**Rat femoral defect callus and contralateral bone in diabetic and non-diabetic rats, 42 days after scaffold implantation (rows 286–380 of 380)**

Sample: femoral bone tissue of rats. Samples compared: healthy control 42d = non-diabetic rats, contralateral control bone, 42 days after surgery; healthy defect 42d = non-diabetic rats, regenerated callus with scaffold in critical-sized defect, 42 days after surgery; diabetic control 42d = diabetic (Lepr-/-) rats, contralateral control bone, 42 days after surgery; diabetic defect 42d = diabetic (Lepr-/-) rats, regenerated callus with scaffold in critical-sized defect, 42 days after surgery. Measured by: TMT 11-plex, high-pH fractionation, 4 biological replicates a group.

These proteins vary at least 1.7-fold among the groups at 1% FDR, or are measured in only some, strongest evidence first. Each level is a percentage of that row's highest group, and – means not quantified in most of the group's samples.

gene name	name	healthy control 42d	healthy defect 42d	diabetic control 42d	diabetic defect 42d
Tspan8	Tetraspanin	86	47	100	56
Dnah7	Dynein axonemal heavy chain 7	54	74	47	100
Pde5a	cGMP-specific 3',5'-cyclic phosphodiesterase	82	49	100	57
Cpox	Oxygen-dependent coproporphyrinogen-III oxidase, mitochondrial	96	57	100	55
Tnpo1	Transportin 1	85	47	100	64
Dnajb4	DnaJ heat shock protein family (Hsp40) member B4	54	100	52	75
Cybb	NADPH oxidase 2	78	46	100	59
Gpx7	Glutathione peroxidase	52	100	47	93
Vrk1	non-specific serine/threonine protein kinase	92	55	100	63
Utrn	Utrophin	100	63	63	53
Ahcy	Adenosylhomocysteinase	87	56	100	58
Map1a	Microtubule-associated protein 1A	52	100	50	88
Itgb2	Integrin beta	91	49	100	59
Nars1	Asparagine--tRNA ligase, cytoplasmic	90	55	100	67
Lamp1	Lysosome-associated membrane glycoprotein 1	59	83	56	100
Bag2	BAG family molecular chaperone regulator 2	53	100	47	87
Eif3c	Eukaryotic translation initiation factor 3 subunit C	95	57	100	71
Asap1	Arf-GAP with SH3 domain, ANK repeat and PH domain-containing protein 1	100	56	96	75
Capn1	Calpain-1 catalytic subunit	97	54	100	65
Col18a1	Collagen type XVIII alpha 1 chain	56	96	53	100
Pea15	Astrocytic phosphoprotein PEA-15	57	100	57	63
ENSRNOG00000069088	Ig-like domain-containing protein	48	78	51	100
Smchd1	Structural maintenance of chromosomes flexible hinge domain containing 1	91	53	100	61
Itih1	Inter-alpha-trypsin inhibitor heavy chain H1	54	83	59	100
Cpsf3	Cleavage and polyadenylation specificity factor subunit 3	90	49	100	64
Lum	Lumican	55	100	64	81
Ndufb6	NADH dehydrogenase [ubiquinone] 1 beta subcomplex subunit 6	59	100	50	84
Eif2ak3	Eukaryotic translation initiation factor 2-alpha kinase 3	100	65	95	56
Serping1	Plasma protease C1 inhibitor	52	75	55	100
Eif3m	Eukaryotic translation initiation factor 3 subunit M	87	52	100	66
Trip13	Pachytene checkpoint protein 2 homolog	97	57	100	60
Pygl	Glycogen phosphorylase, liver form	94	58	100	71
Apon		100	77	92	49
Ptk2b	Protein-tyrosine kinase 2-beta	100	53	96	55
Cse1l	Exportin-2	88	56	100	67
Pdk1	[Pyruvate dehydrogenase (acetyl-transferring)] kinase isozyme 1, mitochondrial	65	100	50	95
Fbln5	Fibulin-5	56	100	56	82
Col6a5	Collagen alpha-5(VI) chain	80	53	100	62
Fkbp4	Peptidyl-prolyl cis-trans isomerase FKBP4	93	55	100	63
Naa15	N(alpha)-acetyltransferase 15, NatA auxiliary subunit	89	53	100	69
Rpia	Ribose-5-phosphate isomerase	96	54	100	62
Nrdc	Nardilysin	89	57	100	64
Pold1	DNA polymerase delta catalytic subunit	92	53	100	61
F7	Coagulation factor VII	100	52	98	59
Ppib	Peptidyl-prolyl cis-trans isomerase B	54	100	59	81
Rbks	Ribokinase	100	60	98	57
Cltb	Clathrin light chain B	51	100	53	90
Incenp	Inner centromere protein	100	55	100	59
Nfxl1	Nuclear transcription factor, X-box binding-like 1	84	59	100	50
Grk2	Beta-adrenergic receptor kinase 1	89	55	100	71
Mesd	LRP chaperone MESD	54	100	57	77
Rps25	Small ribosomal subunit protein eS25	54	86	57	100
Kalrn	Kalirin	86	55	100	57
Apcs	Serum amyloid P-component	74	50	100	59
Ass1	Argininosuccinate synthase	100	54	97	61
Prdx2	Peroxiredoxin-2	100	57	84	59
Cdc16	CDC16 cell division cycle 16 homolog (S. cerevisiae)	93	52	100	74
Cyfip2	Cytoplasmic FMR1-interacting protein	95	54	100	76
Czib	CXXC motif containing zinc binding protein	63	100	56	82
ENSRNOG00000069456	Nicotinamide riboside kinase 1	89	67	100	56
Commd6	COMM domain-containing protein 6	75	100	58	52
Ankrd2	Ankyrin repeat domain-containing protein 2	64	100	55	86
Inpp5b	phosphoinositide 5-phosphatase	88	52	100	71
Rps19	Small ribosomal subunit protein eS19	51	94	53	100
Ncaph	Condensin complex subunit 2	100	57	89	58
Ctnnbl1	Beta-catenin-like protein 1	87	53	100	67
Cyc1	Cytochrome c-1	63	100	55	86
Eif2ak1	Eukaryotic translation initiation factor 2-alpha kinase 1	100	56	83	56
Acap1	Arf-GAP with coiled-coil, ANK repeat and PH domain-containing protein	100	54	96	59
Nat10	RNA cytidine acetyltransferase	85	53	100	70
Ssbp1	Single-stranded DNA-binding protein, mitochondrial	57	100	56	72
Umps	Uridine 5'-monophosphate synthase	88	56	100	66
Prep	Prolyl endopeptidase	99	59	100	53
Parvb	Parvin, beta	79	54	100	54
Wapl	Wings apart-like protein homolog	98	55	100	68
Psmd2	26S proteasome non-ATPase regulatory subunit 2	94	55	100	78
Bzw1	eIF5-mimic protein 2	87	57	100	68
Fen1	Flap endonuclease 1	89	57	100	66
Uros	Uroporphyrinogen III synthase	88	57	100	57
Adipoq	30 kDa adipocyte complement-related protein	54	100	57	93
Myo9b	Unconventional myosin-IXb	95	56	100	80
Abhd11	sn-1-specific diacylglycerol lipase ABHD11	60	100	56	86
Parp3	Poly [ADP-ribose] polymerase	63	95	57	100
Psmf1	Proteasome inhibitor PI31 subunit	100	64	90	58
P20767	Ig lambda-2 chain C region	55	77	61	100
Cfhr1	Complement factor H-related 1	56	85	57	100
Prpf6	Pre-mRNA-processing factor 6	100	57	90	64
Tjp1	Tight junction protein ZO-1	63	100	56	78
Fetub	Fetuin-B	73	100	55	70
Ruvbl2	RuvB-like helicase	94	56	100	72
Pdlim7	PDZ and LIM domain protein 7	62	100	57	78
Hhipl1	Soluble scavenger receptor cysteine-rich domain-containing protein SSC5D	75	57	100	60
Prpf8	Pre-mRNA processing factor 8	87	57	100	73
Alox12	Polyunsaturated fatty acid lipoxygenase ALOX12	90	64	100	58
Timp3	Metalloproteinase inhibitor 3	78	57	100	61